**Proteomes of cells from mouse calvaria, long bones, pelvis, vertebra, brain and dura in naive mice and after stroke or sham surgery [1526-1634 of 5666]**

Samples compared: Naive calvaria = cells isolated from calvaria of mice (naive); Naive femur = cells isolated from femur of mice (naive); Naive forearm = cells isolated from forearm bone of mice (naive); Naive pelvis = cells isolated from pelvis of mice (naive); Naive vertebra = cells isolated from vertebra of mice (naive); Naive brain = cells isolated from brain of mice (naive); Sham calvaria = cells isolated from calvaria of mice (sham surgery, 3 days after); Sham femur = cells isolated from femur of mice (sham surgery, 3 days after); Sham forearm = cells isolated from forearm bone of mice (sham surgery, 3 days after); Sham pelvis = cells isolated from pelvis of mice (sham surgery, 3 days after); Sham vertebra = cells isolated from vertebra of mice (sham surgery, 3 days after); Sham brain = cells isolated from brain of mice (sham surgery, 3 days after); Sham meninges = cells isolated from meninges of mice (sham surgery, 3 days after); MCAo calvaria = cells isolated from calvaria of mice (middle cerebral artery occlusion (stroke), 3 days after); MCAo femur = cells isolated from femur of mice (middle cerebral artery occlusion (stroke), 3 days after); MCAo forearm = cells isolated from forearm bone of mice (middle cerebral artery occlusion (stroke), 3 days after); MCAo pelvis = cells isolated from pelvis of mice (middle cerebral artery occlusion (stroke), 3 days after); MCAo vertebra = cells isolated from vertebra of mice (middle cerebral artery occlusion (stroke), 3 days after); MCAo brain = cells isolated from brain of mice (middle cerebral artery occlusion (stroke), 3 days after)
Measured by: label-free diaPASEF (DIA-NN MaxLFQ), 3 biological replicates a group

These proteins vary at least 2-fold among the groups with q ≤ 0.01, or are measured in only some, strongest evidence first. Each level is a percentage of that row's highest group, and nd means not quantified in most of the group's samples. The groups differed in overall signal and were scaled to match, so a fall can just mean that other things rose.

symbol	description	Naive calvaria	Naive femur	Naive forearm	Naive pelvis	Naive vertebra	Naive brain	Sham calvaria	Sham femur	Sham forearm	Sham pelvis	Sham vertebra	Sham brain	Sham meninges	MCAo calvaria	MCAo femur	MCAo forearm	MCAo pelvis	MCAo vertebra	MCAo brain
Stip1	Stress-induced-phosphoprotein 1	34	70	64	59	49	56	38	59	64	56	48	62	20	34	34	54	46	36	100
Gemin5	Gem-associated protein 5	21	9	9	9	8	nd	23	9	10	9	9	nd	13	100	32	7	12	11	nd
H2ac21	Histone H2A type 2-B	20	23	38	27	15	6	60	58	95	89	100	23	50	14	50	42	41	39	11
Ctse	Cathepsin E	41	100	73	85	66	nd	24	55	58	64	36	nd	nd	16	51	36	39	20	nd
Gsto1	Glutathione S-transferase omega-1	49	62	72	79	60	33	59	99	100	79	79	60	15	77	97	85	94	70	64
Mob1a	MOB kinase activator 1A	71	79	72	68	55	17	100	63	93	68	79	16	40	65	26	76	70	61	17
Phax	Phosphorylated adapter RNA export protein	nd	30	23	21	21	nd	nd	28	30	25	20	7	nd	nd	100	23	26	21	14
Ube2l3	Ubiquitin-conjugating enzyme E2 L3	39	61	61	61	53	33	57	71	100	85	74	52	17	47	31	63	60	49	51
Gbp9	Guanylate-binding protein 9	62	70	61	80	45	nd	44	66	48	81	39	nd	nd	37	100	58	75	59	10
Man2b2	Epididymis-specific alpha-mannosidase	77	89	87	86	83	nd	72	79	88	93	66	41	44	62	100	85	94	74	13
Fam107b	Protein FAM107B	16	31	23	29	23	100	17	48	52	39	32	62	13	21	26	38	28	17	26
Bms1	BMS1 homolog, ribosome assembly protein (Yeast)	nd	5	10	16	nd	nd	nd	17	30	24	21	nd	nd	nd	15	11	20	18	100
Ptpra	Receptor-type tyrosine-protein phosphatase alpha	37	28	27	25	28	100	22	41	38	32	33	86	50	nd	48	21	26	30	69
Hnrnpdl	Heterogeneous nuclear ribonucleoprotein D-like	44	81	76	74	55	13	48	76	88	100	73	38	36	54	57	63	68	52	41
Tmed2	Transmembrane emp24 domain-containing protein 2	58	35	41	34	47	19	90	26	34	36	48	24	100	48	38	48	48	42	22
Exoc3	Exocyst complex component 3	32	47	48	52	46	70	nd	37	37	38	34	59	13	nd	100	35	42	24	62
Spn	Leukosialin	14	48	40	38	33	nd	26	96	100	81	64	nd	nd	39	55	64	46	32	nd
Ppp2cb/Ppp2ca	Serine/threonine-protein phosphatase 2A catalytic subunit beta isoform	41	28	32	27	30	100	44	29	34	31	35	86	32	39	43	34	46	39	83
Tusc2	Tumor suppressor candidate 2	nd	9	nd	nd	7	46	nd	7	nd	nd	nd	64	nd	nd	nd	nd	nd	nd	100
Maob	Amine oxidase [flavin-containing] B	26	8	7	6	29	100	nd	nd	12	11	26	72	70	nd	24	11	18	20	58
Npepps	Puromycin-sensitive aminopeptidase	38	30	36	34	33	100	37	35	38	38	37	69	29	39	34	39	44	39	76
Guk1	Guanylate kinase	nd	18	19	21	21	49	nd	18	17	18	20	100	48	32	38	18	18	20	75
Ddost	Dolichyl-diphosphooligosaccharide--protein glycosyltransferase 48 kDa subunit	93	72	83	79	100	40	57	81	66	82	84	30	97	54	53	62	95	84	21
Psat1	Phosphoserine aminotransferase	45	37	46	39	34	100	35	37	37	31	34	59	19	47	68	44	58	48	86
Tmem43	Transmembrane protein 43	65	58	66	61	81	25	60	77	82	76	99	31	100	56	56	73	78	85	26
Rasal2	RAS protein activator-like 2	nd	89	100	nd	nd	21	57	61	65	68	nd	16	nd	52	nd	nd	78	nd	20
Prx	Periaxin	nd	nd	nd	nd	100	nd	nd	nd	nd	3	96	nd	3	nd	nd	nd	nd	54	nd
Vapb	Vesicle-associated membrane protein-associated protein B	18	28	25	23	29	52	25	23	28	26	31	94	29	17	25	24	17	24	100
Tgfbi	Transforming growth factor-beta-induced protein ig-h3	71	19	25	27	31	16	88	29	22	30	32	18	100	67	35	39	36	47	nd
Ablim2	Actin-binding LIM protein 2	nd	nd	nd	nd	8	79	nd	nd	nd	nd	12	75	nd	nd	nd	nd	nd	9	100
Pzp	Pregnancy zone protein	60	22	24	27	30	33	64	22	21	23	20	24	100	69	38	27	29	42	11
Dip2a	Disco-interacting protein 2 homolog A	nd	nd	nd	nd	nd	29	nd	47	55	70	100	15	nd	nd	nd	nd	nd	nd	13
Rnmt	mRNA cap guanine-N(7) methyltransferase	91	90	95	83	75	29	52	74	81	67	65	35	nd	100	82	81	84	67	27
Wdr7	WD repeat-containing protein 7	nd	10	nd	11	nd	100	nd	9	11	10	14	70	nd	nd	22	11	13	14	67
Icam1	Intercellular adhesion molecule 1	25	56	44	40	46	13	nd	40	36	44	34	nd	100	nd	30	31	28	22	14
Hhatl	Protein-cysteine N-palmitoyltransferase HHAT-like protein	nd	nd	13	nd	75	26	nd	nd	nd	11	57	26	nd	nd	nd	18	10	100	15
F10	Coagulation factor X	38	12	16	16	20	17	100	15	15	16	16	nd	67	64	19	19	20	30	nd
Csnk2b	Casein kinase II subunit beta	22	27	30	28	28	63	22	28	35	32	31	27	18	15	42	25	26	28	100
Def6	Differentially expressed in FDCP 6	16	20	18	20	14	39	13	25	20	23	23	47	nd	22	16	29	28	22	100
Vps51	Vacuolar protein sorting-associated protein 51 homolog	35	31	37	23	30	100	nd	29	24	20	25	65	nd	18	27	33	34	31	70
Cnbp	CCHC-type zinc finger nucleic acid binding protein	50	94	89	74	69	16	54	84	100	80	78	43	10	52	52	75	60	44	30
Hint1	Adenosine 5'-monophosphoramidase HINT1	31	43	35	41	32	66	23	45	52	43	39	65	14	33	34	38	37	33	100
Agap2	Arf-GAP with GTPase, ANK repeat and PH domain-containing protein 2	41	20	21	19	nd	100	34	15	22	16	20	51	nd	nd	29	22	18	21	59
Qars1	Glutamine--tRNA ligase	97	84	89	88	79	34	84	71	81	82	80	34	45	65	100	93	95	80	24
Wiz	Protein Wiz	21	15	15	10	13	6	96	15	16	10	11	nd	100	71	29	11	12	11	nd
Srsf1	Serine/arginine-rich splicing factor 1	39	86	54	66	43	8	43	100	81	74	69	40	37	45	14	68	58	45	24
Hdgfl3	Hepatoma-derived growth factor-related protein 3	nd	nd	16	nd	19	26	nd	16	nd	nd	14	100	60	nd	nd	11	nd	19	97
Kng1	Kininogen-1	nd	22	19	26	40	nd	75	28	38	43	56	nd	nd	79	90	58	70	100	nd
Gatad1	GATA zinc finger domain-containing protein 1	23	nd	11	11	9	nd	nd	93	100	58	43	nd	9	34	nd	nd	nd	14	nd
Plin3	Perilipin-3	36	79	70	71	61	nd	77	93	100	90	81	27	24	59	71	75	68	61	16
Pccb	Propionyl-CoA carboxylase beta chain, mitochondrial	36	26	32	32	71	78	45	21	31	37	56	49	100	27	19	29	26	48	52
Bpnt1	3'(2'),5'-bisphosphate nucleotidase 1	30	23	23	27	31	100	48	23	36	21	34	86	55	nd	64	27	29	33	87
Ubqln2	Ubiquilin-2	19	20	17	17	18	44	7	20	21	22	15	75	nd	15	10	23	15	15	100
Pip4k2b	Phosphatidylinositol 5-phosphate 4-kinase type-2 beta	nd	18	17	nd	19	75	nd	20	24	18	26	100	nd	nd	18	15	17	nd	59
Rusc2	AP-4 complex accessory subunit RUSC2	24	nd	nd	6	8	nd	80	17	15	15	6	14	100	nd	nd	nd	nd	nd	nd
Arhgap17	Rho GTPase-activating protein 17	96	97	95	92	83	nd	95	89	93	85	76	nd	nd	79	89	92	100	76	23
Timm22	Mitochondrial import inner membrane translocase subunit Tim22	nd	nd	16	nd	28	100	nd	24	23	23	36	100	nd	nd	nd	18	22	33	94
Slc16a3	Monocarboxylate transporter 4	48	36	56	48	58	15	65	56	69	64	86	16	nd	47	100	65	66	84	nd
Sgo1	Shugoshin 1	26	nd	7	6	5	nd	100	8	17	15	18	nd	nd	89	33	nd	19	nd	nd
Dynlrb1	Dynein light chain roadblock-type 1	14	20	19	17	16	38	11	18	17	17	22	81	14	13	13	21	16	13	100
Rpl8	Large ribosomal subunit protein uL2	96	67	63	100	70	28	55	67	74	69	96	28	62	32	73	62	67	92	12
Impdh2	Inosine-5'-monophosphate dehydrogenase 2	88	78	84	77	71	27	91	86	92	75	80	36	48	100	87	82	94	76	29
Arhgef6	Rho guanine nucleotide exchange factor 6	73	75	78	72	62	31	57	87	75	75	63	35	nd	89	87	93	100	72	25
Ablim1	Actin-binding LIM protein 1	nd	16	17	16	26	57	nd	13	15	14	24	92	nd	nd	15	9	10	30	100
Ahcy	Adenosylhomocysteinase	89	46	56	55	58	43	100	55	52	46	44	29	64	90	45	56	56	60	27
Dctn1	Dynactin subunit 1	25	28	27	28	26	67	27	28	28	24	28	68	25	31	29	29	29	29	100
Cd2bp2	CD2 antigen cytoplasmic tail-binding protein 2	59	100	91	96	78	21	31	67	72	76	51	28	nd	51	68	69	65	46	20
C2cd4c	C2 calcium-dependent domain-containing protein 4C	nd	10	nd	nd	nd	83	nd	nd	nd	nd	nd	96	nd	nd	nd	nd	nd	nd	100
Erlin1	Erlin-1	27	13	22	22	17	23	100	31	37	37	47	36	76	42	21	28	29	24	16
Marcksl1	MARCKS-related protein	9	22	21	20	14	23	12	31	57	30	29	60	8	21	23	28	25	15	100
Mtch2	Mitochondrial carrier homolog 2	40	22	21	24	47	100	23	19	25	29	60	84	67	37	68	25	35	62	73
Iqsec1	IQ motif and SEC7 domain-containing protein 1	15	15	16	16	18	100	29	14	23	24	17	88	11	48	20	25	19	19	78
Gnl1	Guanine nucleotide-binding protein-like 1	nd	27	31	25	25	100	nd	27	34	26	30	88	nd	nd	nd	22	26	24	71
Smndc1	Survival of motor neuron-related-splicing factor 30	38	75	72	70	44	nd	nd	100	89	82	47	16	nd	36	38	44	45	32	nd
Slc23a2	Solute carrier family 23 member 2	nd	nd	nd	nd	nd	64	nd	nd	nd	nd	9	54	100	nd	nd	nd	nd	nd	52
Ppp2r2a	Serine/threonine-protein phosphatase 2A 55 kDa regulatory subunit B alpha isoform	30	28	25	28	22	79	28	19	15	18	16	100	14	31	23	24	25	22	67
Epb41	Protein 4.1	67	100	88	84	74	16	64	78	66	74	59	26	65	76	62	77	56	47	15
Stk4	Serine/threonine-protein kinase 4	73	80	78	75	68	nd	66	88	85	81	75	53	nd	100	75	80	80	66	9
Siglec12	Sialic acid-binding Ig-like lectin 12	35	48	56	51	58	nd	36	72	91	100	83	nd	nd	57	79	72	85	65	nd
Sobp	Sine oculis-binding protein homolog	9	nd	15	12	nd	nd	40	100	81	60	77	nd	nd	nd	16	51	41	31	nd
Gpsm3	G-protein-signaling modulator 3	25	49	50	46	43	nd	54	91	100	80	56	nd	nd	35	30	38	47	39	nd
Hbb-bh1	Hemoglobin subunit beta-H1	48	100	59	88	62	nd	21	52	34	51	25	nd	45	73	51	37	48	24	6
Nudt5	ADP-sugar pyrophosphatase	70	93	85	86	67	29	49	95	100	89	68	33	nd	58	66	83	85	56	40
Lsm1	U6 snRNA-associated Sm-like protein LSm1	26	25	29	28	24	14	16	21	30	35	24	8	nd	nd	100	17	25	14	13
Srsf9	Serine/arginine-rich splicing factor 9	49	100	77	81	73	nd	44	95	83	87	69	20	32	60	53	72	55	65	26
Cracdl	Capping protein-inhibiting regulator of actin-like	nd	nd	nd	nd	nd	6	nd	nd	100	nd	nd	15	nd	nd	nd	32	nd	nd	14
Pde2a	cGMP-dependent 3',5'-cyclic phosphodiesterase	29	30	29	30	29	99	35	37	33	31	30	100	nd	35	29	34	31	27	74
Nt5dc3	5'-nucleotidase domain-containing protein 3	nd	nd	nd	nd	19	100	nd	nd	nd	nd	10	84	36	nd	nd	nd	nd	nd	65
Rps14	Small ribosomal subunit protein uS11	81	94	89	100	86	15	94	74	91	77	86	40	42	33	46	74	73	77	15
Acad12	Acyl-Coenzyme A dehydrogenase family, member 12	nd	nd	15	nd	100	22	nd	nd	16	23	64	27	72	nd	nd	nd	nd	72	16
Hm13	Signal peptide peptidase	69	34	40	39	33	16	62	67	56	48	69	31	74	100	40	72	82	86	16
Atat1	Alpha-tubulin N-acetyltransferase 1	nd	nd	nd	nd	11	31	nd	12	13	9	13	100	nd	nd	nd	6	nd	15	49
Ppid	Peptidyl-prolyl cis-trans isomerase D	52	88	82	82	69	73	51	82	82	75	64	75	19	50	60	78	62	61	100
Cotl1	Coactosin-like protein	59	67	87	73	66	22	56	67	58	55	65	19	24	91	31	100	87	70	33
Gpi	Glucose-6-phosphate isomerase	59	54	66	58	65	100	62	76	80	77	87	48	19	67	62	95	88	91	92
Pgam1	Phosphoglycerate mutase 1	25	27	32	23	25	70	41	40	38	40	41	88	16	42	19	45	39	30	100
Myo5b/Myo5a	Unconventional myosin-Vb	nd	nd	nd	nd	7	100	nd	nd	7	nd	11	71	nd	nd	nd	7	10	nd	67
Tceal5	Transcription elongation factor A protein-like 5	nd	nd	nd	nd	nd	33	nd	nd	nd	nd	5	99	nd	nd	nd	nd	nd	nd	100
Mecp2	Methyl-CpG-binding protein 2	13	14	15	18	16	35	nd	22	26	19	26	90	100	nd	10	25	17	24	64
Serpine2	Glia-derived nexin	69	100	94	87	95	23	57	84	77	95	79	24	nd	64	83	89	75	73	35
Cplx3	Complexin-3	nd	22	22	25	21	32	nd	11	12	14	15	89	25	nd	nd	nd	25	nd	100
Lama2	Laminin subunit alpha-2	9	16	13	14	17	18	14	13	10	10	13	19	14	18	7	19	17	18	100
Tnfaip8	Tumor necrosis factor alpha-induced protein 8	50	67	53	46	50	15	68	84	100	78	84	29	nd	60	67	87	80	49	35
Dync1li2	Cytoplasmic dynein 1 light intermediate chain 2	29	27	28	23	25	93	37	26	26	22	22	87	41	27	45	27	26	22	100
Samhd1	Deoxynucleoside triphosphate triphosphohydrolase SAMHD1	71	58	70	65	53	nd	98	70	73	63	57	14	29	100	50	93	86	86	9
Timm8a1	Mitochondrial import inner membrane translocase subunit Tim8 A	9	24	20	22	20	35	10	23	22	21	17	40	10	11	13	19	21	15	100
Gna13	Guanine nucleotide-binding protein subunit alpha-13	42	34	30	32	39	100	47	40	36	41	49	81	67	29	31	31	34	43	70
Ppp2r5d	Serine/threonine-protein phosphatase 2A 56 kDa regulatory subunit	41	37	43	44	39	79	9	35	37	38	36	85	nd	17	47	39	44	42	100
Acad8	Isobutyryl-CoA dehydrogenase, mitochondrial	27	22	23	23	64	64	nd	21	24	31	50	41	100	24	28	20	26	51	45